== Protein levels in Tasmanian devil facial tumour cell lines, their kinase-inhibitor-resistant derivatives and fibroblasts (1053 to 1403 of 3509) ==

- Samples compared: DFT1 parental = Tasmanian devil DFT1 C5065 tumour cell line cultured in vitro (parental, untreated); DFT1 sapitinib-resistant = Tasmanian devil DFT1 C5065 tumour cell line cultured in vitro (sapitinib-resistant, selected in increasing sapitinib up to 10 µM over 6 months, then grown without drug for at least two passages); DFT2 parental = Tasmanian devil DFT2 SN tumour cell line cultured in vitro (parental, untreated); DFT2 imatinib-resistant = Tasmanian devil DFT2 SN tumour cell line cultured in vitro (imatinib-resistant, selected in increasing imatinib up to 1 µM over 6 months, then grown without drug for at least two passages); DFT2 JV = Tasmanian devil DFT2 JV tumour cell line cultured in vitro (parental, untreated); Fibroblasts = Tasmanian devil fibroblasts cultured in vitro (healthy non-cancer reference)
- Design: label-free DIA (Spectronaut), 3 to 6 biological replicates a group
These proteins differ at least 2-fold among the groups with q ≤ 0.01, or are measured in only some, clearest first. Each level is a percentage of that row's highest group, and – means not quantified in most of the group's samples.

symbol	name	DFT1 parental	DFT1 sapitinib-resistant	DFT2 parental	DFT2 imatinib-resistant	DFT2 JV	Fibroblasts
MRPL30	Large ribosomal subunit protein uL30m	34	40	100	96	83	69
G3VL00	SH2 domain-containing protein	37	33	100	54	60	17
PIMREG	PICALM interacting mitotic regulator	34	21	100	77	94	48
FARP1	FERM, ARH/RhoGEF and pleckstrin domain protein 1	27	34	84	80	100	94
RAB9B	RAB9B, member RAS oncogene family	93	100	37	39	25	44
MRPS2	Mitochondrial ribosomal protein S2	99	100	49	48	48	32
SURF4	Surfeit locus protein 4	43	38	43	38	46	100
GNB1	G protein subunit beta 1	63	65	100	89	81	35
A0A7N4PAK2	RecF/RecN/SMC N-terminal domain-containing protein	56	100	30	20	34	–
SYNE2	Spectrin repeat containing nuclear envelope protein 2	100	85	70	48	64	29
ATP5F1C	ATP synthase subunit gamma	100	86	48	50	44	38
VARS2	valine--tRNA ligase	100	76	46	66	45	31
G3WMW3	WH2 domain-containing protein	10	24	63	81	100	–
NEDD1	NEDD1 gamma-tubulin ring complex targeting factor	100	91	46	53	41	33
SLC9A1	Sodium/hydrogen exchanger	25	28	58	54	32	100
CORO1C	Coronin	33	40	93	80	100	93
AIP	peptidylprolyl isomerase	33	36	42	35	40	100
PSME4	Proteasome activator subunit 4	100	96	41	46	43	73
PGS1	CDP-diacylglycerol--glycerol-3-phosphate 3-phosphatidyltransferase	100	88	40	47	45	40
HELQ	Helicase, POLQ like	72	100	21	14	48	30
CALCOCO1	Calcium binding and coiled-coil domain 1	92	100	30	56	28	26
ARHGEF4	Rho guanine nucleotide exchange factor 4	98	100	27	25	35	50
MRPS22	Mitochondrial ribosomal protein S22	100	98	56	57	56	38
PLA2G4A	Phospholipase A2	20	17	–	18	12	100
POFUT2	GDP-fucose protein O-fucosyltransferase 2	44	38	35	34	40	100
PREB	Prolactin regulatory element-binding protein	37	40	39	37	43	100
HP1BP3	Heterochromatin protein 1 binding protein 3	100	79	91	73	87	33
DECR1	2,4-dienoyl-CoA reductase 1	100	84	43	43	45	41
TTC28	Tetratricopeptide repeat domain 28	34	33	100	100	71	45
KNOP1	Small acidic protein-like domain-containing protein	100	87	39	48	36	18
MORC2	CW-type domain-containing protein	43	38	53	100	58	27
TIMM8A	Mitochondrial import inner membrane translocase subunit	84	100	19	18	26	26
TOR3A	Torsin family 3 member A	31	23	31	45	37	100
ARHGAP18	Rho GTPase activating protein 18	100	99	60	31	57	39
CIAO2A	Cytosolic iron-sulfur assembly component 2A	34	39	34	36	26	100
PLD1	Phospholipase	33	29	57	56	53	100
SEMA4C	Semaphorin 4C	100	98	43	71	48	28
PDK1	Protein-serine/threonine kinase	100	88	65	68	66	28
MBTPS2	Membrane-bound transcription factor site-2 protease	80	66	27	29	32	100
SLC25A32	Solute carrier family 25 member 32	96	100	36	37	41	62
MRPL44	Large ribosomal subunit protein mL44	35	44	100	98	86	53
TBRG4	RAP domain-containing protein	96	100	49	44	50	49
PARP16	Poly [ADP-ribose] polymerase	8	31	34	35	27	100
GNAO1	G protein subunit alpha o1	100	72	69	52	81	21
MRPL37	Mitochondrial ribosomal protein L37	39	46	93	100	86	70
C1QTNF8	C1q domain-containing protein	–	7	–	–	8	100
MCCC1	Methylcrotonyl-CoA carboxylase subunit 1	100	83	35	37	34	51
A0A7N4UYM5	WW domain containing oxidoreductase	92	100	59	42	39	23
FUNDC2	FUN14 domain containing 2	94	100	57	45	51	26
LOC100931196	AB hydrolase-1 domain-containing protein	65	58	98	96	100	30
DTNA	Dystrobrevin alpha	20	35	63	49	77	100
SCLY	Aminotransferase class V domain-containing protein	48	46	30	28	42	100
FTH1	Ferritin	18	22	100	30	87	59
NFKB1	Nuclear factor NF-kappa-B p105 subunit	33	31	91	64	73	100
AHNAK2	PDZ domain-containing protein	69	73	80	24	100	27
MRPL19	Large ribosomal subunit protein bL19m	38	44	100	100	90	69
TJP1	Tight junction protein 1	82	54	41	46	37	100
MGAT5	alpha-1,6-mannosyl-glycoprotein 6-beta-N-acetylglucosaminyltransferase	29	34	86	100	62	23
FXR1	RNA-binding protein FXR1	62	60	42	48	39	100
DHRS1	Dehydrogenase/reductase 1	90	100	47	37	48	44
TMEM128	Transmembrane protein 128	75	100	56	20	68	71
CRTAP	Cartilage associated protein	34	29	32	30	30	100
LOC100921220	Myosin heavy chain 1	22	27	29	28	24	100
NINJ1	Ninjurin 1	35	33	55	24	90	100
DNAJC11	DnaJ heat shock protein family (Hsp40) member C11	100	88	66	70	76	31
NUDT17	Nudix hydrolase 17	31	26	76	85	70	100
MYH10	Myosin heavy chain 10	88	100	21	48	33	43
ERCC6L	ERCC excision repair 6 like, spindle assembly checkpoint helicase	91	100	32	42	35	29
YTHDF1	YTH domain-containing family protein	37	41	100	98	86	74
SAMD8	Sterile alpha motif domain containing 8	52	52	94	62	100	25
AHCYL2	Adenosylhomocysteinase like 2	48	40	100	92	81	30
FASTKD1	FAST kinase domains 1	100	85	27	34	26	30
DIP2B	Disco interacting protein 2 homolog B	91	100	46	60	54	38
SERPINF1	Serpin family F member 1	8	15	–	13	26	100
COL11A1	Collagen type XI alpha 1 chain	96	100	21	24	58	19
SPECC1	Calponin-homology (CH) domain-containing protein	27	24	100	22	66	63
SORT1	Sortilin 1	93	100	43	45	59	27
SUCLA2	Succinate--CoA ligase	100	97	45	42	44	60
MAP3K15	mitogen-activated protein kinase kinase kinase	100	95	32	19	21	15
AFG1L	AFG1 like ATPase	89	100	34	35	39	17
STK10	non-specific serine/threonine protein kinase	100	74	50	24	22	16
PPP1CC	Serine/threonine-protein phosphatase	100	99	59	66	59	34
LOC100915119	Charged multivesicular body protein 1B	55	50	32	21	26	100
NUCKS1	Nuclear casein kinase and cyclin dependent kinase substrate 1	26	28	48	35	34	100
MAPK10	Stress-activated protein kinase JNK	78	100	39	45	38	42
TMEM120A	Transmembrane protein 120A	79	84	36	35	42	100
TMEM35A	Transmembrane protein 35A	50	100	25	35	24	–
TMEM256	Transmembrane protein 256	58	76	81	79	100	27
TSPAN15	Tetraspanin 15	100	77	49	35	51	–
LOC100920151	Uncharacterized protein	21	20	45	54	65	100
RHOT2	Mitochondrial Rho GTPase	45	32	90	100	83	98
G3VDS5	Ig-like domain-containing protein	32	26	8	13	19	100
LOC100917936	Selenoprotein N	37	22	71	100	43	28
HGSNAT	DUF5009 domain-containing protein	81	100	45	57	49	28
VPS29	Vacuolar protein sorting-associated protein 29	80	100	46	47	43	61
GATD1	Glutamine amidotransferase like class 1 domain containing 1	25	28	40	24	31	100
CTPS2	CTP synthase	77	76	26	47	28	100
RCC1L	RCC1 like	100	91	57	70	55	29
CAP1	Adenylyl cyclase-associated protein	38	34	62	45	55	100
PABIR2	PABIR family member 2	66	100	21	19	22	31
DDX59	RNA helicase	33	34	71	60	58	100
MEF2D	Myocyte enhancer factor 2D	100	88	32	48	37	72
NMD3	60S ribosomal export protein NMD3	28	30	30	38	32	100
THUMPD1	THUMP domain containing 1	100	86	34	40	33	38
NT5DC1	5'-nucleotidase domain containing 1	100	86	44	62	43	24
POLR3A	DNA-directed RNA polymerase subunit	100	100	58	59	55	37
MFF	Mitochondrial fission factor	40	38	38	35	39	100
TRIM25	Tripartite motif containing 25	100	90	39	50	45	34
ACY1	N-acyl-aliphatic-L-amino acid amidohydrolase	100	87	63	60	75	29
CSK	Tyrosine-protein kinase	39	41	100	80	90	98
RAB11A	RAB11A, member RAS oncogene family	42	52	41	41	36	100
SPG7	SPG7 matrix AAA peptidase subunit, paraplegin	100	99	64	61	62	37
ALDH4A1	Multifunctional fusion protein	89	74	100	88	88	29
PTBP3	Polypyrimidine tract binding protein 3	37	36	66	57	73	100
CREG1	Cellular repressor of E1A stimulated genes 1	100	97	28	26	49	39
PDPK1	3-phosphoinositide-dependent protein kinase 1	39	34	71	73	73	100
ROCK1	Rho-associated protein kinase	61	63	32	37	33	100
LOC100919695	EF-hand domain-containing protein	60	46	30	31	28	100
LETM1	Mitochondrial proton/calcium exchanger protein	44	44	37	32	36	100
ARF5	ADP ribosylation factor 5	92	100	49	35	38	26
DCUN1D1	DCN1-like protein	28	33	47	43	34	100
MIEN1	Migration and invasion enhancer 1	73	100	32	48	42	34
MAX	MYC associated factor X	34	33	99	100	99	60
GSTK1	Glutathione S-transferase kappa	55	39	100	53	95	27
BTRC	Beta-transducin repeat containing E3 ubiquitin protein ligase	97	100	45	51	48	41
NPC2	NPC intracellular cholesterol transporter 2	94	100	50	47	52	39
SH3RF1	RING-type E3 ubiquitin transferase	34	23	72	100	76	34
A0A7N4PQ37	Glycogen [starch] synthase	41	66	35	23	29	100
NSMCE2	E3 SUMO-protein ligase NSE2	100	83	48	36	44	26
RND2	Rho family GTPase 2	49	100	33	38	46	24
TCF25	Transcription factor 25	33	40	85	67	88	100
HOOK2	Hook microtubule tethering protein 2	100	92	33	27	24	51
RCBTB2	RCC1 and BTB domain containing protein 2	24	26	84	68	100	52
ACAA1	Ubiquitin-like domain-containing protein	100	96	74	42	57	39
EXOG	Exo/endonuclease G	100	74	52	43	53	28
WDR73	WD repeat domain 73	42	41	87	100	80	28
FBXL15	F-box and leucine rich repeat protein 15	34	33	23	15	29	100
CCPG1	Cell cycle progression 1	41	49	31	37	26	100
ARHGAP42	Rho GTPase activating protein 42	28	32	50	45	44	100
LOC100935211	Golgi integral membrane protein 4	25	33	36	22	35	100
GSTZ1	maleylacetoacetate isomerase	100	81	50	45	51	23
MRPL38	Mitochondrial ribosomal protein L38	33	35	89	91	100	61
EIF5A2	Eukaryotic translation initiation factor 5A	54	46	29	27	35	100
NDUFS1	NADH-ubiquinone oxidoreductase 75 kDa subunit, mitochondrial	35	43	100	89	85	71
RB1CC1	RB1 inducible coiled-coil 1	100	91	53	46	47	28
TRMT10C	tRNA methyltransferase 10 homolog C	86	100	56	62	51	35
COL5A2	Collagen type V alpha 2 chain	63	41	27	41	54	100
KANK2	KN motif and ankyrin repeat domains 2	27	21	59	39	72	100
CAPN1	Calpain 1	24	28	57	27	61	100
AFG3L2	AFG3 like matrix AAA peptidase subunit 2	100	88	36	51	46	36
GNS	N-acetylglucosamine-6-sulfatase	87	100	41	39	46	49
MRPS15	Small ribosomal subunit protein uS15m	100	92	45	33	43	29
A0A7N4NZK2	Dystonin	100	68	40	38	48	19
AKR1B1	Aldo-keto reductase family 1 member B	92	100	61	33	37	76
CAMK2D	calcium/calmodulin-dependent protein kinase	100	73	34	16	32	59
LOC100913369	Uncharacterized protein	78	100	43	34	56	23
TMEM201	Transmembrane protein 201	100	67	72	60	64	9
GNPNAT1	Glucosamine 6-phosphate N-acetyltransferase	87	100	39	35	40	40
PLIN2	Perilipin	14	7	8	20	28	100
FRMD6	FERM domain-containing protein	27	25	53	49	39	100
LOC100913817	Dehydrogenase/reductase SDR family member 4	62	100	29	24	24	84
PRKAR2B	Protein kinase cAMP-dependent type II regulatory subunit beta	86	100	52	65	61	34
LDLR	Low density lipoprotein receptor	24	44	63	100	48	74
STEEP1	STING ER exit protein	88	72	84	100	79	31
AADAT	Aminotransferase class I/classII domain-containing protein	89	100	58	35	47	24
SATB2	DNA-binding protein SATB	100	74	86	41	74	19
ZDHHC20	Palmitoyltransferase	31	26	43	93	65	100
YES1	Tyrosine-protein kinase	31	39	42	47	48	100
GALNT12	Polypeptide N-acetylgalactosaminyltransferase	29	–	47	54	67	100
LNPEP	Leucyl and cystinyl aminopeptidase	41	35	36	39	56	100
DHX16	RNA helicase	47	34	72	100	76	67
PTDSS2	Phosphatidylserine synthase	50	52	36	24	23	100
SLC25A43	Solute carrier family 25 member 43	78	100	28	21	27	19
ERLIN1	Erlin	31	32	39	38	29	100
AKAP1	A-kinase anchoring protein 1	100	92	41	63	49	34
SNX8	Sorting nexin 8	52	59	100	90	92	28
DNAJC25	DnaJ homolog subfamily C member 25	18	22	33	43	44	100
HSPA9	Stress-70 protein, mitochondrial	95	100	41	54	44	52
ETFDH	Electron transfer flavoprotein-ubiquinone oxidoreductase	100	86	42	31	52	63
CUL4A	Cullin 4A	40	44	96	100	80	64
A0A7N4P4A0	14 kDa phosphohistidine phosphatase	34	35	100	99	100	71
POLR3E	RNA polymerase III subunit E	92	100	51	51	51	36
FOSL2	FOS like 2, AP-1 transcription factor subunit	26	28	76	68	71	100
SRPRB	Signal recognition particle receptor subunit beta	51	53	43	41	53	100
EXOC6	Exocyst complex component	66	100	44	38	44	31
GYS2	Glycogen [starch] synthase	39	60	30	25	28	100
CAPNS2	Calpain small subunit 2	23	21	30	45	31	100
SKIC3	Tetratricopeptide repeat domain 37	39	39	71	86	79	100
DAAM2	Dishevelled associated activator of morphogenesis 2	11	25	17	24	31	100
PPP2R2A	Serine/threonine-protein phosphatase 2A 55 kDa regulatory subunit B	42	41	100	87	86	52
FBXO3	F-box protein 3	98	100	52	39	48	60
LOC100934823	Wiskott-Aldrich syndrome protein family member	36	100	17	17	26	–
EFHD2	EF-hand domain family member D2	35	38	100	79	64	24
ABCB11	ATP binding cassette subfamily B member 11	31	29	47	32	26	100
ADCY9	Adenylate cyclase 9	64	82	30	32	43	100
GALNT1	Polypeptide N-acetylgalactosaminyltransferase	51	50	35	41	34	100
SYDE1	Synapse defective Rho GTPase homolog 1	19	–	69	41	95	100
TNFSF10	Tumor necrosis factor ligand superfamily member	–	–	–	–	5	100
MRPL45	Tim44-like domain-containing protein	34	39	88	100	77	51
HNRNPUL1	Heterogeneous nuclear ribonucleoprotein U like 1	71	64	93	100	79	32
COL5A1	Collagen type V alpha 1 chain	39	23	38	46	84	100
TFB1M	rRNA adenine N(6)-methyltransferase	96	100	23	51	28	33
APH1A	Gamma-secretase subunit APH-1	64	70	69	100	86	25
KCTD3	Potassium channel tetramerization domain containing 3	80	100	33	46	38	83
TEAD1	TEA domain transcription factor 1	100	70	63	31	53	54
WIPF1	WAS/WASL interacting protein family member 1	23	18	38	56	46	100
PHLDA3	Pleckstrin homology like domain family A member 3	31	31	20	19	34	100
LRPAP1	LDL receptor related protein associated protein 1	58	51	33	30	33	100
CTDSPL2	CTD small phosphatase like 2	43	32	89	100	81	65
DBI	ACB domain-containing protein	80	100	30	23	35	56
AHR	Aryl hydrocarbon receptor	29	19	62	72	32	100
B3GLCT	Beta 3-glucosyltransferase	48	36	35	39	44	100
NR4A1	Nuclear receptor subfamily 4 group A member 1	100	77	–	19	–	–
MAN2B2	Alpha-mannosidase	100	91	56	37	56	69
DFFA	DNA fragmentation factor subunit alpha	97	100	60	71	73	12
MEGF10	Multiple EGF like domains 10	–	13	49	100	54	–
TUBB6	Tubulin beta chain	55	44	100	92	78	37
BCKDHB	Branched chain keto acid dehydrogenase E1 subunit beta	100	75	46	52	42	21
ATRAID	All-trans retinoic acid induced differentiation factor	55	55	82	100	91	29
LOC100930478	hexokinase	49	81	29	38	34	100
NID1	Nidogen 1	100	62	70	69	70	19
UBA2	SUMO-activating enzyme subunit 2	100	91	85	91	88	35
BICD1	BICD cargo adaptor 1	40	40	95	74	100	44
ABCB7	ATP binding cassette subfamily B member 7	100	84	44	49	41	71
CFL1	Cofilin 1	38	34	67	54	71	100
EXOSC10	Exosome component 10	93	87	91	100	77	35
PTPN12	protein-tyrosine-phosphatase	35	42	82	100	74	85
CORO1A	Coronin	24	31	100	62	78	86
FAM210A	Family with sequence similarity 210 member A	100	89	37	46	39	48
LIPA	AB hydrolase-1 domain-containing protein	36	44	81	62	100	67
ACTL6A	Actin like 6A	43	38	46	45	40	100
DGAT1	O-acyltransferase	20	28	56	36	61	100
SNX33	Sorting nexin	31	43	100	61	71	91
PEBP1	Phosphatidylethanolamine binding protein 1	100	99	46	40	46	36
PIEZO1	Piezo-type mechanosensitive ion channel component	28	41	83	85	100	91
ARHGEF16	Rho guanine nucleotide exchange factor 16	100	47	33	50	57	–
LANCL1	LanC like 1	100	97	61	51	48	39
AMMECR1	AMMECR1 domain-containing protein	100	93	25	35	32	21
TLN1	Talin 1	34	35	65	46	59	100
TST	Sulfurtransferase	100	69	–	–	18	–
PXDC1	PX domain containing 1	32	25	56	67	100	71
CLCN6	Chloride channel protein	64	93	100	99	99	29
PGAP1	GPI inositol-deacylase	100	87	55	58	54	29
MACROH2A2	Core histone macro-H2A	100	92	21	29	28	33
KCNA1	Potassium voltage-gated channel subfamily A member 1	15	26	63	100	34	12
ELAC2	Zinc phosphodiesterase ELAC protein 2	100	81	48	69	44	33
TMED5	GOLD domain-containing protein	100	78	34	51	40	60
CACNB2	Voltage-dependent L-type calcium channel subunit beta-2	100	96	13	–	–	58
FLOT1	Flotillin	39	51	36	25	41	100
HDHD3	Haloacid dehalogenase-like hydrolase domain-containing protein 3	89	100	57	33	60	57
ARL1	ADP ribosylation factor like GTPase 1	94	100	44	49	51	53
MFN1	Mitofusin 1	90	78	48	42	47	100
ESYT2	Extended synaptotagmin 2	65	53	34	30	35	100
TGFB2	Transforming growth factor beta	–	–	24	100	61	30
TIMP3	TIMP metallopeptidase inhibitor 3	28	22	20	100	37	52
ANKFY1	Ankyrin repeat and FYVE domain containing 1	42	42	68	62	67	100
TFAM	HMG box domain-containing protein	100	74	31	48	27	51
DACH2	SKI/SNO/DAC domain-containing protein	86	100	33	23	37	–
NDFIP1	Nedd4 family interacting protein 1	28	29	34	100	31	24
ATP2B2	Calcium-transporting ATPase	57	35	100	54	80	14
FH	Fumarate hydratase, mitochondrial	100	87	44	50	43	63
IFT27	Intraflagellar transport 27	80	100	51	50	71	26
DIMT1	rRNA adenine N(6)-methyltransferase	100	80	57	66	56	26
WDR37	WD repeat domain 37	48	48	35	35	31	100
DOCK11	Dedicator of cytokinesis 11	100	87	24	24	37	38
MRPS9	Mitochondrial ribosomal protein S9	100	96	50	48	52	37
PPP1R7	Protein phosphatase 1 regulatory subunit 7	62	76	50	37	55	100
GPAM	Glycerol-3-phosphate acyltransferase 1, mitochondrial	100	91	37	29	43	41
MACF1	Microtubule actin crosslinking factor 1	34	48	52	62	50	100
PRMT1	Protein arginine methyltransferase 1	41	40	93	100	75	78
UEVLD	UEV domain-containing protein	87	100	36	32	40	57
G3VDX5	Uncharacterized protein	57	100	–	20	14	91
TRMT1L	TRMT1-like protein	46	51	35	43	33	100
SQLE	Squalene monooxygenase	21	31	23	26	28	100
MOSPD2	Motile sperm domain containing 2	100	78	37	35	36	48
NSMCE4A	Non-structural maintenance of chromosomes element 4	100	95	49	60	52	34
SYNJ2	phosphoinositide 5-phosphatase	31	20	23	37	28	100
AAGAB	Alpha and gamma adaptin binding protein	21	31	47	32	38	100
SMS	Spermine synthase	41	34	96	100	86	91
ADHFE1	Hydroxyacid-oxoacid transhydrogenase, mitochondrial	88	100	45	52	53	34
ADO	2-aminoethanethiol dioxygenase	100	63	26	25	25	42
GASK1B	Golgi associated kinase 1B	100	63	12	–	49	–
METTL9	Methyltransferase like 9	65	69	39	36	34	100
MRPL22	Large ribosomal subunit protein uL22m	39	44	87	100	89	63
CNNM4	Metal transporter	76	66	38	30	38	100
MTARC2	Mitochondrial amidoxime reducing component 2	–	8	100	10	–	57
APBB1	Amyloid beta precursor protein binding family B member 1	88	100	33	35	45	48
KRAS	KRAS proto-oncogene, GTPase	100	100	34	36	44	36
TXNRD2	thioredoxin-disulfide reductase	96	100	27	43	31	30
FAF1	Fas associated factor 1	90	100	43	59	50	87
CAT	Catalase	100	89	90	52	88	41
SRPK1	SRSF protein kinase 1	38	40	71	100	70	75
IRF2BPL	Interferon regulatory factor 2-binding protein 1 & 2 zinc finger domain-containing protein	46	46	92	80	100	37
DHODH	Dihydroorotate dehydrogenase (quinone), mitochondrial	100	79	59	41	64	94
SIDT2	SID1 transmembrane family member 2	25	26	47	37	43	100
ZNF532	Zinc finger protein 532	38	37	92	96	100	39
PPM1E	Protein phosphatase, Mg2+/Mn2+ dependent 1E	62	100	–	–	–	22
TSPO	Translocator protein	78	100	45	28	45	98
EEFSEC	Eukaryotic elongation factor, selenocysteine-tRNA specific	36	36	66	67	70	100
ATXN1L	Ataxin 1 like	41	33	100	66	80	34
LOC100933809	Tudor domain-containing protein	46	39	74	100	71	53
EIF4A2	ATP-dependent RNA helicase	48	46	40	48	39	100
MYO5C	Myosin VC	73	100	17	26	26	50
ARRB2	Arrestin beta 2	43	41	86	100	71	85
NAMPT	Nicotinamide phosphoribosyltransferase	100	85	35	36	31	62
PDIA6	Protein disulfide-isomerase A6	39	40	42	54	48	100
B3GALT6	Hexosyltransferase	44	38	88	100	95	54
TMEM33	Transmembrane protein 33	66	59	41	30	56	100
VPS26A	VPS26, retromer complex component A	84	100	44	54	37	50
LDLRAP1	Low density lipoprotein receptor adaptor protein 1	43	46	100	88	88	39
AMOTL1	Angiomotin like 1	27	30	91	70	100	42
FXN	Frataxin, mitochondrial	100	79	49	47	52	35
DEPTOR	DEP domain containing MTOR interacting protein	60	31	68	100	63	–
COX15	Cytochrome c oxidase assembly homolog COX15	100	90	20	31	60	20
DST	SH3 domain-containing protein	100	67	38	40	43	23
EFR3A	EFR3 homolog A	34	36	24	25	32	100
MAIP1	Matrix AAA peptidase interacting protein 1	100	90	40	45	44	43
FILIP1	Filamin A interacting protein 1	–	–	25	39	23	100
NPL	N-acetylneuraminate pyruvate lyase	17	31	48	63	45	100
TCF20	Transcription factor 20	100	88	54	52	42	33
CCDC178	Coiled-coil domain containing 178	37	23	16	11	30	100
SRPK3	SRSF protein kinase 3	78	78	30	33	36	100
RAB3GAP1	Rab3 GTPase-activating protein catalytic subunit	50	46	37	42	44	100
TAF9B	TAF9 factor	100	97	37	30	30	75
CLK3	CDC like kinase 3	100	85	34	33	40	48
MIA3	SH3 domain-containing protein	45	50	76	94	72	100
LOC111718933	Uncharacterized protein	73	70	99	100	100	22
AARSD1	Alanyl-tRNA synthetase domain containing 1	33	53	86	100	78	97
CRMP1	Collapsin response mediator protein 1	14	44	99	72	100	35
RDH11	Retinol dehydrogenase 11	59	58	43	34	48	100
SUGCT	Succinyl-CoA:glutarate-CoA transferase	33	24	100	69	73	51
SMPD1	Sphingomyelin phosphodiesterase	74	100	52	35	81	49
ACTA2	Actin alpha 2, smooth muscle	27	28	27	32	26	100
C2orf69	Chromosome 2 open reading frame 69	90	100	39	36	39	53
TIMMDC1	Translocase of inner mitochondrial membrane domain containing 1	95	100	32	47	46	45
KHSRP	KH-type splicing regulatory protein	48	44	92	100	87	61
PFKFB2	6-phosphofructo-2-kinase/fructose-2,6-biphosphatase 2	54	56	96	100	94	33
S100A1	Protein S100	6	13	55	43	100	–
GCLC	Glutamate--cysteine ligase	69	61	40	40	47	100
TOMM40L	Translocase of outer mitochondrial membrane 40 like	44	39	17	20	29	100
CCDC32	Coiled-coil domain containing 32	17	18	23	13	–	100
GOLGA3	Golgin A3	47	56	36	35	47	100
DERL2	Derlin	32	31	51	36	43	100
XRCC5	X-ray repair cross complementing 5	100	86	56	54	51	37
GJA1	Gap junction protein	46	58	28	52	26	100
HTRA2	HtrA serine peptidase 2	100	74	48	32	48	52
C19orf54	Actin maturation protease	86	100	54	59	47	32
UBE3D	E3 ubiquitin-protein ligase E3D	22	33	100	98	92	67
ATAD2B	ATPase family AAA domain containing 2B	52	44	94	100	77	41
SDCBP	Syndecan binding protein	30	46	79	100	78	62
HSPE1	10 kDa heat shock protein, mitochondrial	100	87	37	50	44	66